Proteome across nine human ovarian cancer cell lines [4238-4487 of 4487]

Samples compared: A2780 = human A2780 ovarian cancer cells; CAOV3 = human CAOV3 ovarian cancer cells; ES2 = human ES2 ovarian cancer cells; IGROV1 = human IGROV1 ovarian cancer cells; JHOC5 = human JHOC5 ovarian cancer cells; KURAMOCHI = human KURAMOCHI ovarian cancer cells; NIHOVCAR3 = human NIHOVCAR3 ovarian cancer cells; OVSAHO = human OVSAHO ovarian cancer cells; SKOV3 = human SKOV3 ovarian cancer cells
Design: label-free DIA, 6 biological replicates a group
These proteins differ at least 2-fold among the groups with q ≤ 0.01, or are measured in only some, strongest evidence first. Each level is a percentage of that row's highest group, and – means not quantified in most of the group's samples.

Symbol	Description	A2780	CAOV3	ES2	IGROV1	JHOC5	KURAMOCHI	NIHOVCAR3	OVSAHO	SKOV3
LBH	Protein LBH	–	–	–	37	–	100	34	63	–
GFM2	Ribosome-releasing factor 2, mitochondrial	71	–	87	64	31	54	100	72	55
CIZ1	Cip1-interacting zinc finger protein	68	–	100	86	38	36	52	55	43
TSC22D2	TSC22 domain family protein 2	33	35	58	54	69	68	58	–	100
CAMK2G	Calcium/calmodulin-dependent protein kinase type II subunit gamma	48	100	65	51	45	51	60	65	55
ZNG1B/ZNG1A	Zinc-regulated GTPase metalloprotein activator 1B	41	56	88	100	55	51	65	68	–
HYPK	Huntingtin-interacting protein K	87	54	84	40	67	46	100	49	35
TRMT61B	tRNA (adenine(58)-N(1))-methyltransferase, mitochondrial	84	50	100	80	61	47	78	74	53
CASP2	Caspase-2	–	86	89	100	–	52	–	93	34
NT5C3B	7-methylguanosine phosphate-specific 5'-nucleotidase	–	–	–	93	100	–	53	–	41
TRAF2	TNF receptor-associated factor 2	55	43	72	89	80	74	100	47	69
ZC3H18	Zinc finger CCCH domain-containing protein 18	100	77	86	90	67	69	44	60	86
CSNK1D	Casein kinase I isoform delta	66	70	72	66	81	48	100	53	42
BICC1	Protein bicaudal C homolog 1	–	49	–	63	67	–	–	–	100
SPC24	Kinetochore protein Spc24	61	54	100	52	33	48	53	56	78
AHDC1	Transcription factor Gibbin	–	–	–	–	–	100	35	44	–
MZT2A	Mitotic-spindle organizing protein 2A	56	100	54	61	67	39	79	53	39
UQCRH	Cytochrome b-c1 complex subunit 6, mitochondrial	59	74	35	79	47	100	27	–	–
KDM5C	Lysine-specific demethylase 5C	89	–	64	54	49	–	100	42	–
EPN1	Epsin-1	56	65	51	68	64	100	–	46	72
VPS13A	Intermembrane lipid transfer protein VPS13A	100	51	91	92	45	35	72	85	93
RBM19	Probable RNA-binding protein 19	100	93	68	93	81	66	84	52	43
HAUS2	HAUS augmin-like complex subunit 2	100	–	100	65	74	31	59	47	–
LDB1	LIM domain-binding protein 1	100	–	56	32	–	44	–	59	–
TXN2	Thioredoxin, mitochondrial	30	100	–	64	51	88	–	78	–
INTS6	Integrator complex subunit 6	38	–	78	61	47	49	100	45	–
PRKD3	Serine/threonine-protein kinase D3	67	–	–	33	100	57	36	–	87
GID8	Glucose-induced degradation protein 8 homolog	57	57	44	51	66	100	55	35	57
NOA1	Nitric oxide-associated protein 1	100	–	30	78	54	–	71	56	–
NT5DC3	5'-nucleotidase domain-containing protein 3	46	–	76	100	76	–	64	40	–
ZHX3	Zinc fingers and homeoboxes protein 3	–	–	–	100	30	85	–	–	–
CAVIN3	Caveolae-associated protein 3	–	–	74	–	–	–	–	–	100
MOSPD2	Motile sperm domain-containing protein 2	59	37	–	–	100	42	–	41	82
TXNIP	Thioredoxin-interacting protein	–	100	–	–	–	78	–	–	37
CDS2	Phosphatidate cytidylyltransferase 2	83	76	37	57	100	63	–	54	71
BORCS7	BLOC-1-related complex subunit 7	100	72	55	38	–	–	87	84	–
MTFR1L	Mitochondrial fission regulator 1-like	33	–	–	–	–	100	34	60	–
MRPL2	Large ribosomal subunit protein uL2m	78	82	70	48	89	84	78	100	69
AKT1S1	Proline-rich AKT1 substrate 1	70	49	51	56	100	38	43	67	52
TMED2	Transmembrane emp24 domain-containing protein 2	61	100	46	58	96	57	40	87	61
HEATR6	HEAT repeat-containing protein 6	100	52	92	71	37	–	–	–	49
ENY2	Transcription and mRNA export factor ENY2	62	44	78	49	83	64	100	62	54
VPS52	Vacuolar protein sorting-associated protein 52 homolog	56	100	53	49	55	68	62	78	60
BICD1	Protein bicaudal D homolog 1	–	–	29	–	69	80	–	100	66
JAM3	Junctional adhesion molecule C	100	–	43	–	–	–	–	–	–
EPHA3	Ephrin type-A receptor 3	100	–	–	41	–	–	–	–	–
NOTCH2	Neurogenic locus notch homolog protein 2	30	65	97	–	100	75	70	59	–
FNTB	Protein farnesyltransferase subunit beta	59	68	56	58	63	79	100	42	83
RBPJ	Recombining binding protein suppressor of hairless	99	48	83	100	43	47	70	55	–
MTMR2	Phosphatidylinositol-3,5-bisphosphate 3-phosphatase MTMR2	54	52	88	49	87	61	–	67	100
PPP1R8	Nuclear inhibitor of protein phosphatase 1	80	44	49	90	69	91	44	100	–
METTL26	Methyltransferase-like 26	57	–	56	66	58	92	40	63	100
WRAP53	Telomerase Cajal body protein 1	72	–	90	100	68	39	–	–	–
FAM118B	Protein FAM118B	47	–	–	100	67	–	–	–	–
SAP30	Histone deacetylase complex subunit SAP30	100	44	80	80	60	62	61	44	–
DHX8	ATP-dependent RNA helicase DHX8	47	–	45	60	50	60	100	54	49
MTG1	Mitochondrial ribosome-associated GTPase 1	38	72	79	62	52	83	100	66	–
POMGNT2	Protein O-linked-mannose beta-1,4-N-acetylglucosaminyltransferase 2	32	89	–	72	100	–	63	68	32
CDK12	Cyclin-dependent kinase 12	100	–	92	76	61	36	71	57	99
DMAP1	DNA methyltransferase 1-associated protein 1	69	100	70	49	43	65	75	78	41
P3H3	Prolyl 3-hydroxylase 3	66	77	46	37	–	100	61	35	–
PALS1	Protein PALS1	73	67	–	36	73	100	82	84	75
NMRAL1	NmrA-like family domain-containing protein 1	55	100	44	46	40	62	41	59	64
SYTL1	Synaptotagmin-like protein 1	–	100	–	55	–	45	–	–	–
GFPT2	Glutamine--fructose-6-phosphate aminotransferase [isomerizing] 2	–	75	100	–	–	–	–	–	31
PAXBP1	PAX3- and PAX7-binding protein 1	88	100	72	66	64	76	81	61	41
HELZ	Probable helicase with zinc finger domain	100	69	–	44	71	37	64	–	–
EEF2K	Eukaryotic elongation factor 2 kinase	68	–	37	100	–	100	42	–	70
FBXW11	F-box/WD repeat-containing protein 11	60	80	100	52	79	79	89	41	57
C9orf78	Splicing factor C9orf78	49	55	58	52	–	46	74	41	100
SIX4	Homeobox protein SIX4	100	–	–	38	–	–	–	–	–
METTL16	RNA N(6)-adenosine-methyltransferase METTL16	100	58	60	64	–	86	54	46	–
SLC6A9	Sodium- and chloride-dependent glycine transporter 1	39	100	–	–	–	–	–	–	–
MIEF1	Mitochondrial ribosome and complex I assembly factor AltMIEF1	90	–	53	54	100	43	59	80	–
SGPP1	Sphingosine-1-phosphate phosphatase 1	51	84	58	35	63	–	–	34	100
DDX31	ATP-dependent DNA helicase DDX31	50	–	76	56	32	63	100	–	45
YPEL5	Protein yippee-like 5	–	86	50	55	79	100	52	57	64
CCNT2	Cyclin-T2	100	–	–	67	–	–	44	–	–
GCC2	GRIP and coiled-coil domain-containing protein 2	59	84	46	74	60	100	55	59	64
TAOK1	Serine/threonine-protein kinase TAO1	84	47	42	78	–	–	100	48	69
CEP78	Centrosomal protein of 78 kDa	100	–	60	98	81	–	50	–	85
WDR89	WD repeat-containing protein 89	42	–	100	72	67	51	81	39	–
MED15	Mediator of RNA polymerase II transcription subunit 15	58	100	56	42	71	75	66	74	57
FAM136A	Protein FAM136A	48	100	–	80	43	77	82	47	66
MAP2K4	Dual specificity mitogen-activated protein kinase kinase 4	100	59	63	64	49	63	88	–	54
COLEC12	Collectin-12	52	58	100	45	–	57	–	–	78
FOXO3	Forkhead box protein O3	–	–	–	–	40	52	67	–	100
RPS6KB2	Ribosomal protein S6 kinase beta-2	40	62	–	79	–	100	–	–	–
USP16	Ubiquitin carboxyl-terminal hydrolase 16	66	42	82	88	–	35	100	61	70
LRATD2	Protein LRATD2	–	52	–	93	60	58	62	100	46
MZT1	Mitotic-spindle organizing protein 1	100	–	–	37	43	–	–	–	–
TAF4	Transcription initiation factor TFIID subunit 4	36	100	61	55	52	56	33	43	–
EYA4	Protein phosphatase EYA4	46	–	–	–	–	100	51	–	–
FKBP7	Peptidyl-prolyl cis-trans isomerase FKBP7	–	62	39	–	62	100	–	–	45
TSC22D4	TSC22 domain family protein 4	48	81	56	39	60	76	100	58	–
ACSL5	Long-chain-fatty-acid--CoA ligase 5	–	–	–	54	100	–	–	37	–
OPHN1	Oligophrenin-1	–	–	–	47	43	55	100	–	35
SMG1	Serine/threonine-protein kinase SMG1	81	54	70	68	73	46	48	65	100
CYGB	Cytoglobin	–	100	–	–	44	–	–	–	–
MPHOSPH10	U3 small nucleolar ribonucleoprotein protein MPP10	71	67	66	100	43	41	73	64	–
RFX1	MHC class II regulatory factor RFX1	78	100	59	72	42	60	79	94	54
EPN3	Epsin-3	65	–	–	33	–	71	100	–	–
TRAPPC9	Trafficking protein particle complex subunit 9	–	–	–	57	–	100	98	47	–
ATP11C	Phospholipid-transporting ATPase IG	100	–	49	65	–	–	60	66	–
CHM	Rab proteins geranylgeranyltransferase component A 1	78	74	52	66	76	46	100	53	91
JUND	Transcription factor JunD	49	–	–	100	–	–	–	–	–
HDAC6	Protein deacetylase HDAC6	79	47	–	38	–	54	–	69	100
MMAA	Methylmalonic aciduria type A protein, mitochondrial	–	–	–	100	–	–	–	44	–
MIER1	Mesoderm induction early response protein 1	53	57	42	71	55	100	74	78	44
ADAM17	Disintegrin and metalloproteinase domain-containing protein 17	38	65	49	54	53	63	100	58	63
PATL1	Protein PAT1 homolog 1	82	82	63	100	66	56	79	39	49
SRBD1	S1 RNA-binding domain-containing protein 1	100	67	93	83	49	80	95	64	49
ANKRD27	Ankyrin repeat domain-containing protein 27	–	100	–	–	35	–	–	–	59
RNGTT	mRNA-capping enzyme	63	87	80	45	70	57	87	39	100
XPO6	Exportin-6	94	58	91	48	100	–	–	–	47
TSR3	18S rRNA aminocarboxypropyltransferase	–	–	100	84	90	–	41	–	–
WT1	Wilms tumor protein	–	–	–	–	–	100	51	45	–
DYNC2H1	Cytoplasmic dynein 2 heavy chain 1	89	–	96	–	–	100	–	35	–
DNM1	Dynamin-1	45	100	95	–	–	48	–	–	–
NR2F2	COUP transcription factor 2	49	–	100	84	–	67	–	–	42
FZD6	Frizzled-6	–	–	–	–	40	100	–	–	63
MICOS13	MICOS complex subunit MIC13	41	–	41	41	96	100	51	92	42
MYPN	Myopalladin	–	–	41	–	100	–	–	–	–
CEMIP	Cell migration-inducing and hyaluronan-binding protein	77	63	59	100	62	42	67	61	69
STAG1	Cohesin subunit SA-1	50	100	79	72	45	59	92	83	77
PSRC1	Proline/serine-rich coiled-coil protein 1	67	–	97	61	42	81	78	100	86
TFAP4	Transcription factor AP-4	100	–	71	40	–	–	56	–	–
HMGCR	3-hydroxy-3-methylglutaryl-coenzyme A reductase	–	–	–	–	41	–	100	–	–
FAM20B	Glycosaminoglycan xylosylkinase	–	46	46	80	51	100	80	56	45
FOXRED1	FAD-dependent oxidoreductase domain-containing protein 1	71	57	52	64	42	100	63	58	76
UNC119B	Protein unc-119 homolog B	70	39	70	62	71	48	100	56	68
C9orf50	Uncharacterized protein C9orf50	75	100	88	56	87	41	–	89	75
USP46	Ubiquitin carboxyl-terminal hydrolase 46	100	39	–	73	53	45	–	–	49
GOLGA5	Golgin subfamily A member 5	50	100	65	61	48	64	79	71	77
TMEM259	Membralin	83	55	51	100	78	–	–	–	49
MRPS31	Small ribosomal subunit protein mS31	71	44	69	72	77	100	52	55	49
DDX51	ATP-dependent RNA helicase DDX51	86	–	91	100	71	–	88	52	50
TRIM21	E3 ubiquitin-protein ligase TRIM21	60	–	–	–	60	–	100	–	37
EPHB3/EPHB4	Ephrin type-B receptor 3	52	99	–	100	–	49	55	55	–
MYORG	Myogenesis-regulating glycosidase	–	–	–	–	–	100	–	–	45
COG3	Conserved oligomeric Golgi complex subunit 3	78	74	70	68	46	100	54	46	54
GGA1	ADP-ribosylation factor-binding protein GGA1	42	100	92	68	55	64	70	92	91
TNIP1	TNFAIP3-interacting protein 1	85	–	80	–	100	–	–	46	52
SPAG5	Sperm-associated antigen 5	–	–	54	77	44	–	100	42	51
CREB1	Cyclic AMP-responsive element-binding protein 1	81	48	85	85	67	82	64	63	100
IKBKG	NF-kappa-B essential modulator	38	100	100	56	96	60	52	72	42
MMP3	Stromelysin-1	67	100	48	67	63	74	67	53	94
TM7SF3	Transmembrane 7 superfamily member 3	–	45	–	–	62	100	56	–	–
CDK5RAP1	Mitochondrial tRNA methylthiotransferase CDK5RAP1	47	–	91	61	100	46	43	99	–
EXD2	Exonuclease 3'-5' domain-containing protein 2	60	77	–	90	61	44	92	92	100
ZFAND6	AN1-type zinc finger protein 6	64	61	95	64	48	54	55	–	100
ESRP1	Epithelial splicing regulatory protein 1	–	61	–	–	–	–	100	–	–
DLX5	Homeobox protein DLX-5	100	–	–	43	–	–	–	–	–
AGPAT3	1-acyl-sn-glycerol-3-phosphate acyltransferase gamma	–	41	61	53	44	50	62	62	100
MAP3K4	Mitogen-activated protein kinase kinase kinase 4	70	100	75	71	58	76	99	48	84
STXBP4	Syntaxin-binding protein 4	–	–	69	100	40	82	76	–	–
CDC23	Cell division cycle protein 23 homolog	97	45	86	69	91	61	85	100	52
CLU	Clusterin	–	–	–	39	–	69	75	87	100
SMC6	Structural maintenance of chromosomes protein 6	75	59	70	80	68	73	43	100	53
HUS1	Checkpoint protein HUS1	54	83	47	62	100	–	80	63	–
CANT1	Soluble calcium-activated nucleotidase 1	–	64	75	45	100	51	90	50	67
BOD1L1	Biorientation of chromosomes in cell division protein 1-like 1	90	56	56	51	45	58	100	51	45
C2orf49	Ashwin	84	82	–	45	100	57	57	65	–
FAM210B	Protein FAM210B, mitochondrial	–	–	100	–	–	62	–	43	–
C17orf75	Protein Njmu-R1	43	–	100	75	75	–	66	62	74
UBXN8	UBX domain-containing protein 8	–	–	–	50	100	–	–	–	–
DVL2	Segment polarity protein dishevelled homolog DVL-2	100	57	93	78	52	49	90	69	61
CHEK1	Serine/threonine-protein kinase Chk1	100	–	–	49	85	–	83	44	–
CYB5R4	Cytochrome b5 reductase 4	44	–	60	–	64	96	100	87	79
SDHC	Succinate dehydrogenase cytochrome b560 subunit, mitochondrial	61	79	46	86	69	86	–	100	53
SLC39A6	Zinc transporter ZIP6	47	–	–	55	53	–	69	86	100
PHKA2	Phosphorylase b kinase regulatory subunit alpha, liver isoform	–	100	45	75	–	85	–	79	–
DLGAP4	Disks large-associated protein 4	–	–	48	46	57	100	62	42	49
VPS26C	Vacuolar protein sorting-associated protein 26C	83	64	69	56	92	45	100	78	90
ASCC1	Activating signal cointegrator 1 complex subunit 1	100	–	65	67	59	47	48	57	99
HSF1	Heat shock factor protein 1	45	89	72	63	59	100	64	87	41
TRAPPC11	Trafficking protein particle complex subunit 11	100	–	71	49	85	–	–	70	63
ARVCF	Splicing regulator ARVCF	–	68	–	41	57	–	47	–	100
DNAJB14	DnaJ homolog subfamily B member 14	100	74	–	44	–	–	54	–	–
SYNRG	Synergin gamma	100	–	–	–	–	–	83	47	–
ANKRD2	Ankyrin repeat domain-containing protein 2	–	–	–	–	44	–	–	100	–
NCBP3	Nuclear cap-binding protein subunit 3	100	60	83	83	56	70	55	65	50
OTULIN	Ubiquitin thioesterase otulin	66	60	45	62	90	100	70	72	86
PTDSS2	Phosphatidylserine synthase 2	100	42	67	57	54	65	79	58	65
HCK	Tyrosine-protein kinase HCK	82	47	100	74	63	–	88	–	–
PRKCD	Protein kinase C delta type	–	–	83	70	92	100	45	65	85
FBLN1	Fibulin-1	94	48	–	100	65	54	–	–	72
HINT3	Adenosine 5'-monophosphoramidase HINT3	–	70	73	–	100	84	45	–	53
NRM	Nurim	90	96	74	93	48	100	–	–	95
SLMAP	Sarcolemmal membrane-associated protein	72	100	47	80	58	72	76	64	48
BCKDK	Branched-chain alpha-ketoacid dehydrogenase kinase	85	100	46	73	79	76	–	73	80
BMP7	Bone morphogenetic protein 7	–	–	–	55	–	56	100	96	–
IQGAP3	Ras GTPase-activating-like protein IQGAP3	–	–	100	75	66	–	47	48	–
RPP38	Ribonuclease P protein subunit p38	79	62	89	100	50	99	81	96	80
FBXO7	F-box only protein 7	80	100	70	77	100	46	72	68	91
TRIM2	Tripartite motif-containing protein 2	–	–	–	–	–	100	–	43	–
MVB12A	Multivesicular body subunit 12A	43	66	52	66	62	64	71	80	100
CCDC86	Coiled-coil domain-containing protein 86	44	70	100	59	82	–	–	50	–
TRIM56	E3 ubiquitin-protein ligase TRIM56	50	100	48	55	73	62	86	50	56
PLCG2	1-phosphatidylinositol 4,5-bisphosphate phosphodiesterase gamma-2	–	55	–	100	54	92	–	56	46
PRRX2	Paired mesoderm homeobox protein 2	100	–	57	79	–	–	–	–	–
NAA30	N-alpha-acetyltransferase 30	54	100	53	64	55	62	80	45	49
ANKMY2	Ankyrin repeat and MYND domain-containing protein 2	60	50	100	96	90	49	70	77	67
FAM120B	Constitutive coactivator of peroxisome proliferator-activated receptor gamma	–	–	100	54	79	45	71	51	96
RAB1B	Ras-related protein Rab-1B	49	100	86	66	66	78	58	60	100
MSMO1	Methylsterol monooxygenase 1	78	72	–	96	98	100	50	–	85
RFX5	DNA-binding protein RFX5	68	45	82	88	100	64	–	55	–
SCAF8	SR-related and CTD-associated factor 8	61	58	87	51	64	78	100	48	83
GLE1	mRNA export factor GLE1	86	67	97	69	62	100	46	57	53
RAB11FIP5	Rab11 family-interacting protein 5	–	75	81	83	46	78	–	61	100
FNDC3B	Fibronectin type III domain-containing protein 3B	–	52	60	84	100	89	45	–	56
MAN1B1	Endoplasmic reticulum mannosyl-oligosaccharide 1,2-alpha-mannosidase	56	57	61	68	61	75	100	60	47
ARID2	AT-rich interactive domain-containing protein 2	85	60	71	100	72	52	78	76	46
B3GALT6	Beta-1,3-galactosyltransferase 6	69	47	–	58	–	89	100	–	46
SCFD2	Sec1 family domain-containing protein 2	80	69	82	68	83	75	60	100	48
MRPS5	Small ribosomal subunit protein uS5m	100	59	73	65	86	50	60	79	–
EIF4E2	Eukaryotic translation initiation factor 4E type 2	100	67	46	90	73	91	75	69	85
HIP1R	Huntingtin-interacting protein 1-related protein	74	59	100	59	100	56	83	50	86
PRUNE1	Exopolyphosphatase PRUNE1	57	90	–	–	55	73	100	73	49
MRPL32	Large ribosomal subunit protein bL32m	79	72	77	57	80	79	60	100	50
PI15	Peptidase inhibitor 15	100	–	–	–	50	–	–	–	–
PHYKPL	5-phosphohydroxy-L-lysine phospho-lyase	100	48	72	65	62	51	52	75	57
GTPBP6	Putative GTP-binding protein 6	–	100	65	64	70	50	–	84	59
MBD2	Methyl-CpG-binding domain protein 2	50	100	78	60	76	72	91	76	93
MMP14	Matrix metalloproteinase-14	–	100	61	–	–	63	–	–	–
AQP5	Aquaporin-5	–	57	–	–	–	–	–	100	–
ITPR1	Inositol 1,4,5-trisphosphate-gated calcium channel ITPR1	–	100	–	–	–	56	–	–	–
NPR3	Atrial natriuretic peptide receptor 3	–	–	–	–	–	100	75	–	–
SLCO4A1	Solute carrier organic anion transporter family member 4A1	–	100	–	87	70	–	–	–	–
FBXL6	F-box/LRR-repeat protein 6	–	89	72	78	86	99	100	81	78
SLC35B1	Solute carrier family 35 member B1	–	100	–	–	–	–	–	–	–
TNFRSF10A	Tumor necrosis factor receptor superfamily member 10A	–	–	–	–	100	–	–	–	–
KLRG2	Killer cell lectin-like receptor subfamily G member 2	–	–	–	–	–	100	–	–	–
CLDN6	Claudin-6	–	–	–	–	–	–	100	–	–
PROS1	Vitamin K-dependent protein S	100	–	–	–	–	–	–	–	–
MAB21L1	Putative nucleotidyltransferase MAB21L1	100	–	–	–	–	–	–	–	–
SOD3	Extracellular superoxide dismutase [Cu-Zn]	–	–	–	100	–	–	–	–	–
CNRIP1	CB1 cannabinoid receptor-interacting protein 1	–	–	100	–	–	–	–	–	–
DMBT1	Scavenger receptor cysteine-rich domain-containing protein DMBT1	–	100	–	–	–	–	–	–	–
HGF	Hepatocyte growth factor	100	–	–	–	–	–	–	–	–
CD14	Monocyte differentiation antigen CD14	–	100	–	–	–	–	–	–	–
MAGEA9	Melanoma-associated antigen 9	–	–	–	–	100	–	–	–	–
SERPINB2	Plasminogen activator inhibitor 2	–	–	100	–	–	–	–	–	–
HSD17B2	17-beta-hydroxysteroid dehydrogenase type 2	–	–	–	100	–	–	–	–	–
SPANXB1	Sperm protein associated with the nucleus on the X chromosome B1	–	–	–	–	–	–	–	–	100
SALL4	Sal-like protein 4	100	–	–	–	–	–	–	–	–
LMOD1	Leiomodin-1	–	–	–	–	–	100	–	–	–
FBP1	Fructose-1,6-bisphosphatase 1	–	100	–	–	–	–	–	–	–
UGT1A6	UDP-glucuronosyltransferase 1A6	–	–	–	–	–	–	–	–	100
RBP2	Retinol-binding protein 2	–	–	–	–	–	–	–	100	–